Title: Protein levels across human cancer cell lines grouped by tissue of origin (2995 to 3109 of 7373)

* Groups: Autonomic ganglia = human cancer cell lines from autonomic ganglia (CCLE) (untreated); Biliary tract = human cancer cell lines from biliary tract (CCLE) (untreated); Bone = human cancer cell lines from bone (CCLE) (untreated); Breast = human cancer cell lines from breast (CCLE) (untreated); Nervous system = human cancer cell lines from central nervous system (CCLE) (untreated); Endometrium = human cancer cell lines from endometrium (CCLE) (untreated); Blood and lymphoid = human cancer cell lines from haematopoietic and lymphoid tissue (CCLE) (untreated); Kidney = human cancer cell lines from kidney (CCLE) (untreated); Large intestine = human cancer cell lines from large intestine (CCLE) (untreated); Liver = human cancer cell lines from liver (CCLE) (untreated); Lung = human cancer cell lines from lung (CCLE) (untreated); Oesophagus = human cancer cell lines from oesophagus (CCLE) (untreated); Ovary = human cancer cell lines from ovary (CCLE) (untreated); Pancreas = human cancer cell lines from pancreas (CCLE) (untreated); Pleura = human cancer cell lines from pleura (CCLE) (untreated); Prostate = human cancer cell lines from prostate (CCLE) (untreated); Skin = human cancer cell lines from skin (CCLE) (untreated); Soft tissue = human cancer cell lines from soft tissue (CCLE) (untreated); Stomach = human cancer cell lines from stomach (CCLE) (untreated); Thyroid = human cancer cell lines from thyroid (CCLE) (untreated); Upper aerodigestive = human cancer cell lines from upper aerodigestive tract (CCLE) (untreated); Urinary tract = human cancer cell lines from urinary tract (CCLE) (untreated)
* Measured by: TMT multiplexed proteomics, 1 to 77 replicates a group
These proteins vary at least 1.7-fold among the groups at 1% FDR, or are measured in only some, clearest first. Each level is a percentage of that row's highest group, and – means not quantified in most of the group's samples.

gene,name,Autonomic ganglia,Biliary tract,Bone,Breast,Nervous system,Endometrium,Blood and lymphoid,Kidney,Large intestine,Liver,Lung,Oesophagus,Ovary,Pancreas,Pleura,Prostate,Skin,Soft tissue,Stomach,Thyroid,Upper aerodigestive,Urinary tract
PLA2G4A,Cytosolic phospholipase A2,42,29,34,31,58,36,93,32,55,35,50,30,39,37,51,34,100,23,53,57,46,40
UBE2V1,Ubiquitin-conjugating enzyme E2 variant 1,81,33,89,68,52,52,100,71,68,64,64,54,59,59,62,70,67,72,61,80,43,52
UBAP2,Ubiquitin-associated protein 2,42,28,60,51,35,43,100,56,67,47,48,47,39,47,40,51,47,42,50,30,43,47
KIF26B,Kinesin-like protein KIF26B,–,3,–,–,3,6,–,–,4,–,–,–,–,–,21,–,–,–,–,100,4,–
PTPRJ,Receptor-type tyrosine-protein phosphatase eta,49,55,40,46,69,100,39,97,53,59,60,38,79,74,60,89,71,23,71,63,40,60
NPR1,Atrial natriuretic peptide receptor 1,–,–,16,–,23,10,7,–,–,–,–,–,–,–,10,17,–,19,–,100,–,–
HOMER3,Homer protein homolog 3,80,54,46,86,85,78,56,88,34,42,55,69,71,69,100,42,60,85,48,89,85,86
GNG4,Guanine nucleotide-binding protein G(I)/G(S)/G(O) subunit gamma-4,100,–,63,–,31,–,19,–,–,–,51,95,–,86,79,73,–,49,19,24,50,–
ZHX2,Zinc fingers and homeoboxes protein 2,40,36,63,77,44,85,81,100,54,74,48,72,81,55,37,76,39,32,49,54,78,57
SEPTIN9,Septin-9,100,48,38,41,46,30,23,56,30,37,29,32,30,46,37,38,42,35,41,40,36,35
STEEP1,STING ER exit protein,77,42,55,60,52,66,100,47,77,61,65,69,58,55,50,67,58,53,70,61,67,68
SRGAP2,SLIT-ROBO Rho GTPase-activating protein 2,55,74,51,68,71,59,96,89,49,59,60,47,59,60,80,54,100,55,64,85,49,68
SRRM1,,61,64,72,67,51,65,100,52,74,60,68,85,80,58,43,65,55,58,67,45,66,62
SLC37A2,Glucose-6-phosphate exchanger SLC37A2,–,19,–,26,38,25,46,31,35,27,–,18,28,100,59,30,–,12,–,–,–,–
ZC3H10,Zinc finger CCCH domain-containing protein 10,85,19,100,47,50,74,93,44,61,61,67,68,64,44,32,61,59,52,43,33,48,77
LAPTM4B,Lysosomal-associated transmembrane protein 4B,36,47,24,40,53,54,20,48,23,31,–,39,40,35,100,–,28,50,38,13,39,24
CNTN1,Contactin-1,81,–,39,16,14,12,15,13,14,–,21,99,17,15,14,14,23,13,15,100,39,16
FAM174B,Membrane protein FAM174B,–,–,–,86,–,–,–,–,24,–,–,–,–,–,–,100,23,–,75,–,13,–
COQ10B,"Coenzyme Q-binding protein COQ10 homolog B, mitochondrial",–,42,21,35,46,35,26,46,43,37,42,27,34,50,100,–,40,41,36,35,33,37
GGA1,ADP-ribosylation factor-binding protein GGA1,50,46,69,79,56,83,100,68,76,73,60,74,66,64,38,83,100,58,68,54,49,63
REV1,DNA repair protein REV1,100,72,49,35,32,61,30,37,40,34,44,38,37,40,40,44,33,43,32,24,40,39
HNRNPDL,Heterogeneous nuclear ribonucleoprotein D-like,81,38,69,59,47,69,100,44,54,56,57,67,55,64,36,70,52,57,51,32,60,69
F13A1,Coagulation factor XIII A chain,–,14,25,–,15,12,59,18,18,–,19,12,14,15,18,17,16,13,18,100,–,–
TMEM9B,Transmembrane protein 9B,100,56,56,66,84,72,47,68,85,69,69,61,67,82,87,78,91,74,87,72,84,76
LRP5,Low-density lipoprotein receptor-related protein 5,100,48,75,53,44,76,36,49,59,76,56,69,52,88,48,69,42,67,62,28,82,53
BLOC1S6,Biogenesis of lysosome-related organelles complex 1 subunit 6,57,–,40,54,49,49,100,59,72,55,–,39,47,–,44,63,57,34,–,79,–,39
NT5DC2,5'-nucleotidase domain-containing protein 2,39,55,47,37,82,66,29,34,40,53,36,35,35,34,40,58,48,54,37,100,41,38
HMG20B,SWI/SNF-related matrix-associated actin-dependent regulator of chromatin subfamily E member 1-related,91,62,100,59,48,55,66,34,42,46,57,56,45,46,43,64,70,61,43,39,48,55
EEF1B2,Elongation factor 1-beta,52,32,50,47,46,53,100,56,60,53,55,52,47,55,38,50,46,52,53,46,41,45
ZNF629,Zinc finger protein 629,100,33,72,50,29,70,74,29,57,44,50,55,55,62,33,47,33,60,57,31,49,57
POMP,Proteasome maturation protein,100,23,28,40,39,31,78,25,40,28,45,35,44,36,33,63,43,31,49,52,32,63
ASF1A,Histone chaperone ASF1A,31,29,100,50,54,70,96,49,54,78,64,72,43,49,38,57,48,70,51,35,51,63
LACTB,"Serine beta-lactamase-like protein LACTB, mitochondrial",37,100,19,45,70,37,26,81,34,65,41,24,34,52,77,48,37,33,37,78,29,38
AQP3,Aquaporin-3,–,4,4,–,4,4,6,–,–,–,7,24,5,8,9,8,–,–,6,6,100,5
MRPL21,Large ribosomal subunit protein bL21m,68,93,71,71,78,64,42,63,75,74,71,83,82,68,89,70,75,69,73,100,82,63
PHYKPL,5-phosphohydroxy-L-lysine phospho-lyase,58,45,39,55,34,33,100,84,59,35,55,47,52,47,55,52,38,56,65,54,31,35
GAS2L3,GAS2-like protein 3,–,–,35,33,–,–,–,100,–,–,–,–,–,–,25,31,–,27,–,–,42,–
ACOT11,Acyl-coenzyme A thioesterase 11,25,–,35,23,23,32,27,32,100,30,33,42,29,41,42,26,25,31,43,40,35,34
POLR1H,DNA-directed RNA polymerase I subunit RPA12,88,58,97,49,43,76,81,48,67,53,69,92,70,64,41,100,71,71,55,25,61,54
URM1,Ubiquitin-related modifier 1,74,–,35,56,31,37,100,48,66,38,53,27,40,35,61,–,71,58,49,70,41,67
HYCC1,Hyccin,–,91,29,46,76,38,56,52,33,71,54,69,51,49,66,54,60,53,43,100,79,54
CALB2,Calretinin,15,41,19,37,28,17,11,26,23,17,30,22,16,53,40,20,16,15,100,37,17,22
TXNDC9,Thioredoxin domain-containing protein 9,57,57,57,61,50,36,100,78,55,53,58,54,48,52,80,62,65,61,49,52,64,65
HAUS8,HAUS augmin-like complex subunit 8,62,38,54,52,53,48,100,65,56,50,51,46,46,40,54,50,55,54,51,36,41,48
PRRX2,Paired mesoderm homeobox protein 2,–,–,100,–,–,–,–,–,–,–,–,–,–,–,15,–,–,–,–,–,–,–
KCTD14,BTB/POZ domain-containing protein KCTD14,16,–,–,12,–,–,–,–,28,17,–,–,–,–,–,–,–,8,23,100,–,–
IGBP1,Immunoglobulin-binding protein 1,47,24,64,54,55,60,100,60,64,48,57,57,45,48,56,60,66,37,64,45,38,67
PTPRE,Receptor-type tyrosine-protein phosphatase epsilon,–,100,20,36,50,29,59,78,58,55,53,32,39,69,–,39,28,15,85,54,55,55
SAFB,Scaffold attachment factor B1,87,62,87,54,48,77,100,47,65,69,66,78,59,65,44,75,61,67,52,33,77,80
DMTN,Dematin,56,65,21,32,28,55,26,88,64,49,38,46,38,70,19,100,32,21,75,21,38,30
VPS35L,VPS35 endosomal protein-sorting factor-like,42,27,33,45,57,40,44,43,26,33,51,28,50,34,60,34,76,41,36,100,32,51
TPM2,Tropomyosin beta chain,29,17,58,31,72,20,28,27,25,32,31,23,48,30,55,16,29,100,31,54,36,45
GFUS,GDP-L-fucose synthase,74,80,47,91,30,45,66,91,77,53,53,48,60,56,91,100,61,52,65,72,36,43
CSF1,Macrophage colony-stimulating factor 1,–,93,28,49,100,55,18,–,25,–,38,55,–,41,34,30,–,34,38,43,76,57
TSEN2,tRNA-splicing endonuclease subunit Sen2,–,55,36,59,59,50,85,42,66,63,62,49,60,50,–,61,65,57,71,100,42,60
DPYD,Dihydropyrimidine dehydrogenase [NADP(+)],45,25,23,27,49,14,33,52,14,19,25,17,26,33,100,20,22,14,18,69,30,35
SLC5A6,Sodium-dependent multivitamin transporter,–,100,–,67,57,48,–,23,33,60,41,45,44,35,42,32,41,–,35,41,26,50
CHAMP1,Chromosome alignment-maintaining phosphoprotein 1,100,59,97,54,40,73,74,35,52,51,52,60,53,48,33,65,55,53,54,26,56,52
PIP4K2C,Phosphatidylinositol 5-phosphate 4-kinase type-2 gamma,84,55,83,88,77,81,44,69,70,58,71,72,54,67,100,74,61,65,63,57,71,76
KIFBP,KIF-binding protein,55,67,45,72,68,75,40,82,63,54,63,54,70,58,100,83,63,60,55,68,55,51
ERG,Transcriptional regulator ERG,11,12,30,–,14,12,100,–,–,–,–,–,–,13,15,10,–,17,–,14,14,–
C2orf68,UPF0561 protein C2orf68,37,19,–,–,39,31,100,–,42,–,40,–,–,41,32,48,–,47,–,21,–,47
FBXL18,F-box/LRR-repeat protein 18,62,100,26,55,67,37,33,70,46,50,52,50,42,49,60,47,55,46,63,75,51,52
EFHD2,EF-hand domain-containing protein D2,38,34,42,47,48,38,81,100,61,29,48,55,52,59,78,24,48,47,73,93,62,51
CA9,Carbonic anhydrase 9,14,–,23,18,78,12,13,100,23,18,15,16,11,18,10,8,–,15,21,29,61,32
SF3B2,Splicing factor 3B subunit 2,71,51,80,60,54,75,100,47,62,62,64,70,70,65,43,70,53,60,56,42,81,70
FADS1,Acyl-CoA (8-3)-desaturase,58,–,83,39,74,56,53,47,29,100,74,60,62,51,88,76,45,71,37,60,58,64
ADSL,Adenylosuccinate lyase,49,46,56,57,66,50,100,88,48,81,68,52,64,48,64,39,79,89,47,95,38,50
SCRN1,Secernin-1,100,43,49,27,57,59,11,20,29,25,41,26,39,48,91,15,37,55,18,56,28,37
MSTO1,Protein misato homolog 1,88,27,54,65,59,65,100,76,55,58,65,49,60,48,48,53,77,60,49,51,48,60
ALOX5AP,Arachidonate 5-lipoxygenase-activating protein,12,23,–,–,18,12,100,–,–,–,–,18,–,17,–,–,–,21,–,16,40,–
ARHGEF10L,Rho guanine nucleotide exchange factor 10-like protein,–,–,–,38,–,–,–,36,100,95,27,21,28,26,36,–,22,–,29,–,–,23
GMPR,GMP reductase 1,100,28,5,11,16,9,9,11,14,9,11,9,14,12,25,25,22,14,9,22,14,10
MDK,Midkine,100,–,26,19,10,20,12,9,20,25,21,18,12,42,22,10,8,18,17,25,22,8
ABHD6,Monoacylglycerol lipase ABHD6,35,87,87,47,79,41,40,34,71,49,50,47,49,47,70,51,100,58,81,64,49,68
CHERP,Calcium homeostasis endoplasmic reticulum protein,88,84,100,68,53,98,88,52,65,68,68,82,72,63,41,92,57,69,62,40,81,70
UNC119B,Protein unc-119 homolog B,72,51,80,53,43,75,100,72,80,63,60,53,58,53,43,94,66,78,71,31,43,67
PRTFDC1,Phosphoribosyltransferase domain-containing protein 1,–,39,100,26,39,20,33,32,41,43,55,38,21,31,29,32,16,34,34,28,24,55
INHBA,Inhibin beta A chain,–,–,11,–,–,–,–,–,–,–,–,–,–,–,–,9,–,–,–,100,62,28
LTBP3,Latent-transforming growth factor beta-binding protein 3,67,51,43,56,100,46,24,44,33,39,46,64,43,73,70,88,43,71,34,54,82,68
ALDH3B1,Aldehyde dehydrogenase family 3 member B1,–,100,21,34,54,20,20,97,38,33,40,32,37,78,37,18,22,20,34,33,41,31
MT-ND5,NADH-ubiquinone oxidoreductase chain 5,–,–,61,55,88,30,30,54,52,53,52,64,59,48,78,41,61,62,46,100,71,57
PIGG,"GPI ethanolamine phosphate transferase 2, catalytic subunit",–,100,63,42,72,44,28,57,52,51,58,52,60,80,72,54,61,72,63,89,65,57
CNPY3,Protein canopy homolog 3,61,76,73,62,58,59,100,40,61,64,61,58,56,72,28,67,53,54,71,40,62,73
OSBPL10,Oxysterol-binding protein-related protein 10,35,–,37,60,84,79,30,98,60,54,54,55,70,56,60,51,80,65,57,100,47,52
NOA1,Nitric oxide-associated protein 1,41,100,45,42,48,48,26,38,42,46,41,53,48,40,48,44,44,50,34,62,42,38
TMEM263,Transmembrane protein 263,40,20,43,44,34,39,100,62,33,38,45,30,35,35,31,53,47,53,44,19,26,37
BPNT2,"Golgi-resident adenosine 3',5'-bisphosphate 3'-phosphatase",46,67,60,59,77,68,37,56,39,51,56,54,63,58,45,66,57,67,56,100,69,56
LRIG3,Leucine-rich repeats and immunoglobulin-like domains protein 3,50,–,39,27,43,26,17,–,21,–,24,35,30,34,14,15,22,23,26,100,55,43
SDSL,Serine dehydratase-like,78,77,12,79,86,50,42,79,75,48,52,39,49,63,100,95,66,70,56,86,40,47
RBP7,Retinoid-binding protein 7,–,12,19,15,6,31,9,15,11,17,12,20,19,18,100,72,13,10,11,4,15,–
MYL12A,Myosin regulatory light chain 12A,25,45,34,53,52,34,88,100,52,47,46,41,41,52,50,53,47,31,55,93,49,62
NVL,Nuclear valosin-containing protein-like,75,76,74,70,38,79,77,44,46,65,58,100,61,49,41,85,50,52,40,42,65,76
ATP6V1D,V-type proton ATPase subunit D,64,100,34,57,81,47,60,56,62,51,53,39,58,54,71,44,99,67,64,94,55,49
RBSN,Rabenosyn-5,68,51,91,90,81,100,48,56,61,61,66,71,79,69,73,77,70,89,69,62,53,82
RIPK2,Receptor-interacting serine/threonine-protein kinase 2,29,35,34,47,31,27,45,73,33,30,32,31,27,32,100,25,32,25,36,94,34,36
CAMK4,Calcium/calmodulin-dependent protein kinase type IV,100,8,13,16,40,19,17,21,12,12,–,11,24,19,33,8,63,56,16,67,–,19
KLHL7,Kelch-like protein 7,49,100,46,43,59,56,36,37,34,61,43,56,41,37,39,38,46,45,43,38,62,33
ECH1,"Delta(3,5)-Delta(2,4)-dienoyl-CoA isomerase, mitochondrial",32,100,41,42,22,43,34,31,33,51,42,31,59,41,13,59,27,50,29,21,26,30
TEX10,Testis-expressed protein 10,33,100,53,53,56,63,40,46,57,68,56,58,65,54,75,40,55,78,58,74,70,49
MID1IP1,Mid1-interacting protein 1,41,29,46,54,54,30,100,49,57,80,49,49,38,50,34,58,54,18,61,36,40,41
SNRPA1,U2 small nuclear ribonucleoprotein A',100,47,100,60,48,75,94,49,64,60,67,66,61,70,42,70,55,67,64,34,98,68
COTL1,Coactosin-like protein,14,23,11,29,36,37,37,59,26,13,32,17,24,40,100,19,42,15,21,66,24,40
SPR,Sepiapterin reductase,71,97,61,49,48,63,48,62,100,62,63,49,45,53,71,82,60,49,84,44,43,30
FAM89A,Protein FAM89A,100,41,34,21,26,40,17,20,36,37,26,35,18,33,8,36,37,33,24,12,33,24
SMARCD1,SWI/SNF-related matrix-associated actin-dependent regulator of chromatin subfamily D member 1,66,38,100,34,52,41,41,38,35,46,45,44,39,38,36,37,52,57,34,46,53,50
FCHSD2,F-BAR and double SH3 domains protein 2,42,74,70,49,57,50,100,66,47,56,54,44,65,53,75,45,56,54,48,84,41,51
LIMD1,LIM domain-containing protein 1,27,27,48,43,41,47,100,44,55,48,43,39,44,33,46,64,51,40,48,47,32,64
CD79A,B-cell antigen receptor complex-associated protein alpha chain,57,–,100,–,39,–,–,–,–,–,–,–,–,–,65,–,–,60,80,28,–,–
NOPCHAP1,NOP protein chaperone 1,52,24,52,57,36,71,100,47,65,53,59,71,48,52,67,58,69,66,54,26,52,54
TTC19,"Tetratricopeptide repeat protein 19, mitochondrial",28,100,41,53,48,70,33,49,59,43,48,63,39,45,66,90,48,58,45,28,51,41
FAR1,Fatty acyl-CoA reductase 1,–,20,38,45,51,41,34,40,40,18,47,48,46,61,100,40,61,55,52,37,81,69
ARAP3,"Arf-GAP with Rho-GAP domain, ANK repeat and PH domain-containing protein 3",15,–,18,–,36,27,19,28,24,–,–,37,–,33,58,37,40,18,–,100,31,–
CRACDL,CRACD-like protein,–,100,–,24,16,13,–,–,29,12,17,24,29,43,17,6,12,–,26,–,19,11
TECR,Very-long-chain enoyl-CoA reductase,52,76,51,79,93,51,38,67,67,78,66,68,69,79,35,63,62,62,54,94,100,69